Title: Protein levels in five nigrostriatal-related brain regions of 6-OHDA-lesioned mice after sham or fetal ventral mesencephalon grafting [1-199 of 398]

Adult C57BL/6 mice received a unilateral injection of the neurotoxin 6-hydroxydopamine into the substantia nigra, which kills dopaminergic neurons and models Parkinson disease. One week later, dissociated ventral mesencephalon cells from E12.5 TH-EGFP transgenic embryos, which include the precursors of midbrain dopamine neurons, were grafted into the lesioned nigra. Sham-grafted mice received vehicle only. Caudate putamen, nucleus accumbens, medial forebrain bundle, thalamus and ventral mesencephalon were punched from mice taken 1 or 7 days after grafting, and from sham mice taken 7 days after surgery, and their proteins were compared by label-free LC-MS/MS.

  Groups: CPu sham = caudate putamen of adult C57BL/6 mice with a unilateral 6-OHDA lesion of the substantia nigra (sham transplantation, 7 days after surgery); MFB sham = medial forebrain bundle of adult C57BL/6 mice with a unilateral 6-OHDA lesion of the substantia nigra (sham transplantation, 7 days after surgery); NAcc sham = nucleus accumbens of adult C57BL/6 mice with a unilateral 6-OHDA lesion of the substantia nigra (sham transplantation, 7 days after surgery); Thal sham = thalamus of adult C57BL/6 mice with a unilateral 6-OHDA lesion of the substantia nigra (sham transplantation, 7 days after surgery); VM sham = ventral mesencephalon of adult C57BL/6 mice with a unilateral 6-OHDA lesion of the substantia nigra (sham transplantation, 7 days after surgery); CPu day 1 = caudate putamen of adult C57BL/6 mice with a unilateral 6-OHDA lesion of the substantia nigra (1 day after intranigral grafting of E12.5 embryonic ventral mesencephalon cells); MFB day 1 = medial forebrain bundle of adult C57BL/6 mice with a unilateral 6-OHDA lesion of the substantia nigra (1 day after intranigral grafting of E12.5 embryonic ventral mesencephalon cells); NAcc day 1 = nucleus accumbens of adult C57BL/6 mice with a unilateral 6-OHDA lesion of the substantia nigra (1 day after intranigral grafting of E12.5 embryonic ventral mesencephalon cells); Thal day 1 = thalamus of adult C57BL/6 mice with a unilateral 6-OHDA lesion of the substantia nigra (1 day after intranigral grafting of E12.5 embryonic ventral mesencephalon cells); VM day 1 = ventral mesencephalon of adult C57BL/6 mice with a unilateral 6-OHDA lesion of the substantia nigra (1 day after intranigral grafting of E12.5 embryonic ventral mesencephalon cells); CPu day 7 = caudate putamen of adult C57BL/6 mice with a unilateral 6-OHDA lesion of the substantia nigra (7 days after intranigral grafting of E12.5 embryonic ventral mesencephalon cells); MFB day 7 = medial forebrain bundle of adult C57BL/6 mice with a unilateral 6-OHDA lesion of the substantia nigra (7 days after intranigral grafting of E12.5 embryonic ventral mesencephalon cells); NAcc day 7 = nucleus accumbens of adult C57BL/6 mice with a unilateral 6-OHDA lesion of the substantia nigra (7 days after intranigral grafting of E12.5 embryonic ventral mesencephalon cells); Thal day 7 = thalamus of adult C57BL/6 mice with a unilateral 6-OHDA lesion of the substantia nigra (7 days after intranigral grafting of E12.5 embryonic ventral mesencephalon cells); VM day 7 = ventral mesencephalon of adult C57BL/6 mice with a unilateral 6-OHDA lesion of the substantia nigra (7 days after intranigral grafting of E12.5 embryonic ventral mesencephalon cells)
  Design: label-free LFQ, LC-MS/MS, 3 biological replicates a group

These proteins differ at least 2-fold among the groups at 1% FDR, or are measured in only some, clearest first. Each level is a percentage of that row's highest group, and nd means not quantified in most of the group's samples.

gene name	CPu sham	MFB sham	NAcc sham	Thal sham	VM sham	CPu day 1	MFB day 1	NAcc day 1	Thal day 1	VM day 1	CPu day 7	MFB day 7	NAcc day 7	Thal day 7	VM day 7
Pde1b	63	10	48	7	12	84	9	35	7	12	100	16	54	6	18
Slc6a11	13	92	58	88	62	11	100	71	83	90	10	87	38	86	76
Pcsk1n	14	86	78	22	65	14	100	83	26	57	9	82	50	27	59
Ppp1r1b	79	10	47	6	18	91	5	35	10	11	100	12	52	6	25
Actn1	83	16	34	19	25	89	17	34	22	23	100	17	48	21	25
Adcy5	79	10	34	5	13	77	8	28	nd	16	100	9	41	nd	13
Gfap	15	13	4	5	100	10	10	3	5	38	9	14	4	4	61
Hpca	91	24	42	16	27	95	22	37	18	20	100	25	51	18	25
Nme2	42	75	87	63	6	43	86	83	68	87	72	84	69	61	100
Gnal	100	8	29	nd	8	100	nd	21	nd	8	89	8	29	8	7
Homer1	43	9	18	16	7	100	11	27	23	9	78	11	26	20	8
Vim	32	8	7	17	100	40	18	19	16	53	20	11	8	16	54
Akap5	53	8	39	nd	3	100	5	28	nd	nd	55	7	49	nd	nd
Calb2	20	86	66	36	82	22	100	65	40	73	13	88	72	45	73
Scg2	13	82	97	21	76	16	100	92	16	64	nd	59	61	16	36
Pde2a	75	31	82	20	56	71	32	100	17	50	84	37	96	14	70
Gad2	21	56	100	25	43	16	50	66	23	44	10	47	56	21	43
Slc4a4	34	77	44	70	100	23	60	41	70	69	19	54	29	57	53
Stx1a	100	43	54	82	27	73	33	39	46	18	78	35	40	44	15
Atp2b1	77	34	38	67	28	94	43	41	72	32	100	38	48	77	32
Penk	16	11	100	nd	8	24	16	53	nd	nd	19	10	66	nd	14
Alcam	68	64	100	25	70	67	61	93	26	61	89	58	96	23	57
Camkv	89	27	53	36	20	97	30	52	33	21	100	29	68	35	21
Gpm6b	100	26	42	35	31	54	18	26	24	18	44	21	25	19	23
Camk2a	93	40	68	56	32	99	32	63	54	29	100	42	72	45	28
Plcb1	100	35	58	35	40	99	28	42	35	33	97	33	51	34	39
Pde10a	100	9	36	nd	36	81	nd	32	nd	18	95	15	46	nd	50
Vat1l	35	93	100	28	71	31	91	88	27	70	33	86	86	33	67
Kcnj10	9	37	31	41	27	nd	45	100	43	35	nd	37	17	25	32
Ppp3ca	99	31	61	45	31	93	30	46	43	28	100	32	68	46	36
Mapk1	72	59	100	33	53	68	61	83	36	47	65	55	86	32	45
Baiap2	87	27	70	32	29	86	25	62	35	27	100	31	68	36	32
Hpcal4	91	39	100	42	43	76	34	60	36	20	69	32	85	35	30
Tf	35	26	22	33	70	28	29	22	37	100	27	33	20	33	88
Anxa5	34	42	29	55	100	36	37	33	50	66	29	44	22	52	77
Pcp4	100	21	49	74	22	86	24	31	60	15	76	17	35	49	19
Crym	80	29	100	39	34	78	25	81	36	27	73	32	89	37	32
Prkar2b	94	35	79	70	30	90	37	62	56	26	100	31	82	65	30
Gng7	71	36	74	24	45	89	30	63	23	31	100	36	69	23	40
Ppp3r1	69	25	47	36	34	100	30	50	50	26	96	35	70	48	36
Itpr1	79	nd	13	12	17	100	nd	7	nd	nd	81	nd	21	nd	nd
Vat1	31	89	70	35	100	32	96	99	34	73	29	71	63	41	66
Serpina1d	19	10	8	12	100	16	14	10	18	66	13	14	11	12	47
Gpm6a	95	68	89	79	23	88	78	96	88	31	91	83	100	82	28
Prepl	15	100	32	29	43	17	90	43	38	46	18	80	38	34	42
Slc8a2	78	32	44	60	20	100	29	50	65	nd	95	39	58	66	20
Atp1a2	48	95	66	92	100	43	84	65	88	92	38	79	45	80	88
Alb	26	21	19	23	80	23	25	20	27	95	23	30	22	25	100
Phf24	79	42	71	46	31	90	49	66	53	38	100	48	79	50	37
Sv2b	100	36	81	90	35	85	38	58	61	29	86	37	75	59	35
Atp1b2	39	84	62	86	88	41	99	70	92	96	43	95	53	99	100
Efhd2	42	44	29	93	38	46	56	34	100	41	44	51	31	94	44
Coro2b	58	39	34	91	27	60	42	32	100	29	59	41	51	94	38
Prkcb	97	34	58	46	42	97	33	54	47	39	100	35	60	39	46
Gria2	82	44	66	41	36	100	38	66	37	31	88	31	64	29	36
Gap43	32	73	83	45	52	32	94	100	47	63	37	95	78	44	73
Actr2	100	58	86	66	57	71	46	74	48	45	65	53	56	46	26
Srr	88	30	55	32	35	90	26	64	39	23	100	31	77	35	30
Diras2	73	43	40	100	39	84	47	32	93	40	85	48	45	86	45
Sh3gl2	87	60	65	100	42	55	47	38	62	31	53	35	39	62	29
Syt2	24	50	40	80	89	24	59	36	100	92	nd	71	29	71	83
Slc1a4	36	100	56	54	65	37	72	53	49	50	28	58	42	47	49
Ncan	86	17	38	25	29	100	23	31	40	32	96	nd	56	38	29
Atp6v0a1	80	79	100	76	32	75	82	84	73	32	70	82	90	64	33
Thy1	100	80	77	80	34	75	96	84	86	47	85	99	92	75	33
Actn2	94	nd	19	nd	nd	100	nd	14	nd	nd	70	nd	22	nd	nd
Bsn	87	42	63	78	37	100	45	60	73	43	97	49	69	83	40
Nptn	74	37	57	63	32	100	41	49	67	36	92	37	60	63	39
Syngap1	100	20	50	59	nd	74	26	39	54	nd	81	29	58	51	nd
Gda	71	46	100	41	41	76	43	72	41	34	60	40	92	41	34
H1-4	23	15	26	20	100	26	26	13	19	57	18	25	19	19	50
Slc16a1	38	40	24	47	70	37	39	35	56	88	29	40	28	60	100
Hapln1	91	32	43	45	39	88	28	39	36	42	100	32	59	45	42
Gltp	47	43	25	58	80	46	43	31	64	100	51	53	27	69	97
Ncald	69	61	53	100	34	66	60	55	93	34	55	57	47	88	25
Atp2a2	94	45	47	77	47	100	50	51	75	46	99	46	57	72	43
Atp6v0d1	76	81	100	81	29	84	92	97	81	35	82	96	94	75	40
Atp6ap1	94	72	100	72	33	69	87	83	69	38	65	65	90	60	36
Slc32a1	36	58	87	31	58	35	66	88	42	86	29	77	100	44	71
Lgi3	25	44	22	62	81	28	44	22	63	75	29	72	nd	64	100
Pclo	76	43	72	100	36	79	57	58	83	30	86	49	68	78	41
Aqp4	nd	50	22	47	100	30	36	25	38	77	nd	39	21	32	50
Syn2	77	69	100	45	47	69	66	85	42	48	72	58	93	42	46
Snca	93	45	83	67	33	91	52	82	65	53	100	48	95	67	55
Dlg2	79	50	75	42	39	98	48	68	37	49	100	55	84	44	55
Cap2	100	44	59	72	49	85	49	57	72	40	87	55	67	80	41
Sirpa	95	41	100	73	28	76	52	70	64	38	76	45	65	62	41
Tomm70	98	53	67	57	53	100	47	58	49	47	92	49	70	41	49
Wfs1	39	37	97	nd	19	26	29	67	nd	29	44	36	100	nd	40
Hist1h2bp/H2bc12/H2bc4/…	70	58	71	61	100	62	31	46	46	73	51	34	45	44	68
Rab3c	75	58	100	38	38	80	56	91	34	45	69	57	97	34	42
Usp7	42	21	17	13	18	nd	68	77	nd	64	51	86	nd	nd	100
Fkbp1a	94	49	100	48	48	78	39	67	31	38	48	36	75	27	36
Ngef	72	nd	27	nd	nd	52	nd	27	nd	nd	100	nd	37	nd	nd
Ndufs6	57	77	91	67	21	63	91	91	90	100	71	90	79	75	70
Actc1/Acta1	100	66	67	68	69	51	44	49	44	53	38	30	41	32	33
Hpcal1	42	100	84	37	67	41	93	90	nd	66	41	76	66	29	65
Impact	38	82	54	39	51	28	100	67	36	70	32	70	56	43	64
Pls3	39	49	36	96	81	51	77	47	94	89	46	68	50	100	88
Slc17a7	61	24	29	71	nd	100	48	20	78	nd	63	20	41	70	nd
Dlg4	96	50	58	63	39	95	58	69	66	41	100	57	71	65	43
Atp5f1d	75	57	79	83	20	88	92	70	92	100	99	81	67	89	99
Rph3a	60	49	39	100	36	56	55	47	91	42	60	51	49	100	37
Atxn10	43	91	63	56	82	42	100	70	49	93	45	95	60	54	96
Fxyd6	42	90	77	41	66	38	100	72	46	63	36	88	65	52	59
Pgm1	45	93	73	63	88	48	100	82	70	92	52	88	63	64	87
Septin6	60	51	48	94	41	58	47	43	84	44	63	53	49	100	42
Gsta4	40	84	56	76	100	34	49	43	57	75	30	58	45	55	65
Atp6v0c	25	100	80	57	nd	nd	96	31	nd	nd	nd	nd	88	nd	nd
Snap25	86	91	83	100	60	54	70	54	65	36	41	65	45	53	35
Septin4	54	63	40	95	71	55	56	51	89	87	64	87	51	100	82
Marcks	41	76	81	40	61	42	89	100	46	81	54	92	90	50	71
Slc25a18	28	81	61	78	69	nd	84	82	100	83	nd	71	53	91	71
Cap1	92	47	60	48	62	100	42	53	47	50	100	51	64	49	59
Prkcg	100	36	61	75	43	89	40	66	75	43	89	52	83	75	46
Ca2	55	58	40	77	100	44	48	45	71	87	50	57	36	74	98
Negr1	71	77	100	43	47	89	82	90	50	47	81	82	94	45	41
Skt	28	19	nd	100	nd	nd	36	nd	58	nd	nd	nd	nd	43	nd
Rtn1	98	78	88	55	58	100	56	80	47	55	83	56	75	45	53
Gng4	45	95	92	33	54	48	97	100	37	56	40	98	93	37	63
Dbi	50	92	54	63	100	45	76	50	57	99	37	60	46	49	86
C2cd2l	81	34	100	31	32	73	39	61	40	44	76	82	48	33	41
Sparcl1	29	59	54	60	49	30	81	45	80	68	nd	100	nd	79	63
Cadm1	70	63	100	42	56	61	63	87	40	55	68	70	85	39	53
Coro2a	nd	37	nd	100	35	nd	39	nd	86	nd	nd	34	nd	72	nd
Dbn1	96	51	83	62	37	100	51	79	66	46	86	55	93	61	48
Ass1	60	93	82	38	63	63	100	91	38	74	75	98	75	38	75
Ntm	99	81	65	57	47	100	72	66	61	56	95	76	74	52	42
Srcin1	71	46	56	100	41	83	57	64	86	55	80	67	66	98	43
Syt1	100	48	83	78	55	84	57	72	76	43	97	55	73	75	46
Mag	57	68	30	71	73	49	56	39	84	91	57	81	36	100	94
Nrgn	98	44	56	62	45	90	nd	50	57	22	100	48	56	57	42
Cplx2	73	33	100	69	33	79	47	73	74	46	95	44	61	81	50
Apoa1	16	18	15	nd	79	nd	nd	16	22	78	16	28	nd	nd	100
Synpo	80	nd	37	nd	nd	74	nd	28	nd	nd	100	nd	38	nd	nd
Inf2	83	nd	18	nd	nd	74	nd	nd	nd	nd	100	nd	36	nd	nd
Mbp	54	57	29	71	94	51	50	41	70	100	65	54	38	74	99
Ly6h	51	64	100	42	46	38	67	83	29	46	40	67	85	31	30
Cacna2d1	73	97	81	62	47	74	100	75	63	46	71	98	85	60	44
Vamp2	60	60	100	56	39	49	77	87	53	40	58	62	86	64	42
Gad1	48	72	100	53	69	41	72	93	56	75	42	75	86	55	73
Maoa	49	83	67	66	92	52	100	69	68	92	52	89	64	76	91
Atp8a1	62	82	99	39	56	51	76	87	45	60	54	72	100	52	65
Map2k1	89	65	100	58	60	78	54	82	39	56	73	61	92	48	60
Septin5	66	56	75	97	41	65	49	59	80	44	75	59	70	100	48
Bcat1	51	96	74	81	100	49	83	65	73	100	46	82	55	84	93
Sccpdh	53	86	68	68	100	nd	35	35	50	54	43	30	39	36	47
Tst	44	77	72	84	79	46	69	87	83	96	38	73	64	90	100
Atp6v1e1	75	75	99	100	71	49	53	59	57	41	56	42	51	44	39
Rap2b	66	59	100	56	59	58	49	53	39	40	60	45	55	37	40
Glud1	53	100	91	84	92	55	98	96	85	92	47	85	74	83	78
Nefh	19	41	23	53	86	17	39	24	58	100	39	53	18	47	61
Arpc1a	96	58	81	72	48	94	61	81	70	52	100	62	95	65	53
Mtarc2	83	72	100	53	70	80	67	80	53	62	84	68	80	46	63
Tppp3	46	83	43	47	89	55	100	51	60	82	46	85	61	52	94
Sirt2	67	65	37	76	79	60	64	49	84	100	79	81	46	99	99
Padi2	33	28	28	31	86	32	32	44	31	58	38	43	nd	32	100
Vamp1	35	100	49	81	77	nd	68	44	65	64	nd	77	nd	58	52
Slc2a1	51	67	41	46	92	53	80	59	90	100	45	65	42	82	98
Cadm2	100	49	56	63	37	93	49	45	66	45	94	53	64	70	47
Dpysl5	50	89	80	71	73	48	95	86	57	82	47	100	78	63	74
Gja1	51	79	62	68	97	47	81	65	68	100	42	89	56	74	93
Snap47	46	86	70	69	65	59	100	83	85	86	51	89	60	74	81
Anks1b	69	nd	29	38	nd	69	nd	41	44	nd	100	nd	49	43	nd
Prkce	95	46	69	71	48	91	54	63	68	50	100	58	79	68	43
Slc6a1	42	89	98	56	60	44	78	100	58	68	39	69	67	49	58
Tagln2	45	42	35	41	84	60	39	39	44	80	37	nd	39	53	100
Dusp3	82	56	44	62	72	100	60	56	74	71	99	61	nd	81	92
Dclk1	99	65	89	86	52	100	53	74	59	41	96	59	75	66	41
Endod1	48	82	54	64	88	47	88	61	75	100	49	89	61	79	96
Prkacb	66	47	74	70	49	90	63	80	74	58	100	58	88	90	65
H4c1	82	63	88	57	80	77	73	88	86	90	100	71	90	67	35
Rab3b	29	46	100	41	51	29	50	80	55	29	34	44	96	48	43
Npm1	86	90	100	72	74	84	54	57	46	67	54	39	56	47	53
Septin3	60	55	57	92	41	57	64	66	86	53	67	58	65	100	48
Camk2d	40	78	100	73	68	37	82	72	64	53	28	62	73	63	52
Pitpnc1	26	nd	23	77	nd	30	24	26	54	23	27	nd	32	100	30
Hnrnpl	81	79	93	75	39	45	71	100	57	60	74	57	74	52	49
Prkar2a	55	87	100	94	77	48	72	86	55	66	40	59	68	62	56
Syp	80	77	80	79	52	100	77	76	73	57	69	55	70	79	38
Csrp1	70	83	52	90	90	55	63	57	88	100	56	72	44	88	93
Camk2b	100	54	83	74	42	98	56	76	72	51	94	58	84	56	47
H3-3a/H3-5/H3c2/…	38	47	39	54	78	46	45	23	46	65	87	31	100	82	38
Gnas	58	90	62	66	87	50	100	79	67	85	50	95	60	69	85
Phyhip	100	39	83	34	39	74	39	49	43	30	86	43	46	nd	nd
Gstp1/Gstp2	99	95	100	81	92	47	70	81	56	73	55	55	64	59	61
Ndrg2	57	100	78	88	83	46	79	60	71	88	47	68	50	64	71
Slc44a1	64	62	37	71	83	59	63	53	75	92	69	88	47	81	100
Ppp2r2a	80	46	60	44	51	92	52	63	50	48	100	50	80	56	61
Pvalb	nd	60	34	86	78	nd	57	nd	100	66	nd	49	nd	89	75
Mgst3	55	51	48	75	44	62	55	44	83	53	67	60	62	100	54
Me1	53	83	54	97	100	42	56	45	74	72	42	54	48	68	67
Lsamp	73	83	89	62	52	82	87	88	59	64	72	91	100	58	44
Camk4	100	nd	32	nd	nd	nd	nd	31	nd	nd	68	nd	38	nd	nd
Nefl	55	53	28	56	100	49	33	28	49	79	51	51	21	47	51
Fscn1	74	50	60	72	60	88	54	60	73	65	100	66	71	79	70
Coro1a	100	54	72	88	50	98	60	84	86	57	100	66	87	94	55
Dynll1	nd	88	94	100	50	nd	51	42	51	37	52	35	29	31	nd
Cnp	70	71	42	77	92	67	66	48	84	100	73	82	48	96	98

Striatal medium spiny neuron signalling proteins, including DARPP-32 (Ppp1r1b), G(olf) alpha (Gnal) and adenylate cyclase 5, are highest in the caudate putamen groups and intermediate in the nucleus accumbens. Gfap, vimentin and hemoglobins are highest in the ventral mesencephalon, which contains the lesion and injection site, so gliosis and residual blood contribute there. The ventral mesencephalon was punched with a wider punch than the other regions, and after grafting it also contains the donor embryonic tissue.